Polar serum metabolites in antibiotic-treated and control mice exposed to air or ozone (Mus musculus)

Serum came from male C57BL/6J mice that drank either plain water or an antibiotic cocktail for two weeks to deplete gut bacteria, then breathed air or 2 ppm ozone for three hours. Samples were taken the following day and analysed on a hydrophilic-interaction LC-MS platform. This platform captures sugars, organic acids and polar lipid head groups.

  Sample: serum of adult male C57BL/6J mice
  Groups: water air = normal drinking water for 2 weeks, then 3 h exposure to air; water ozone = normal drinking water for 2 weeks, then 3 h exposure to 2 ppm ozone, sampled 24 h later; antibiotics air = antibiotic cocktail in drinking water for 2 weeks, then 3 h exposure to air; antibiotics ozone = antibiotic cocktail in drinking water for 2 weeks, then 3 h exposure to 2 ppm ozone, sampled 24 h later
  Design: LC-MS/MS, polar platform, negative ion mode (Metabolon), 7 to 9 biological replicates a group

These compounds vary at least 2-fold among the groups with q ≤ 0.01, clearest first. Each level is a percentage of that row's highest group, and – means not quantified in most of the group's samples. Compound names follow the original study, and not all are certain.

  Gulonic acid (tentative); water air = 100, water ozone = 68, antibiotics air = 34, antibiotics ozone = 38
  2-Isopropylmalic acid; water air = 100, water ozone = 25, antibiotics air = 16, antibiotics ozone = 41
  Hypotaurine; water air = 100, water ozone = 40, antibiotics air = 60, antibiotics ozone = 34
  Glycerophosphoglycerol; water air = 100, water ozone = 46, antibiotics air = 65, antibiotics ozone = 46
  N-Acetylglycine; water air = 43, water ozone = 100, antibiotics air = 37, antibiotics ozone = 55
  Ribose; water air = 70, water ozone = 51, antibiotics air = 100, antibiotics ozone = 32
  SM 18:1;O2/22:1 or SM 18:2;O2/22:0 or SM 16:1;O2/24:1 (tentative); water air = 60, water ozone = 100, antibiotics air = 50, antibiotics ozone = 99

Gulonic acid and 2-isopropylmalic acid are highest in water-fed mice breathing air. 2-Isopropylmalic acid is a leucine-pathway intermediate made by microbes and plants, not by mammals.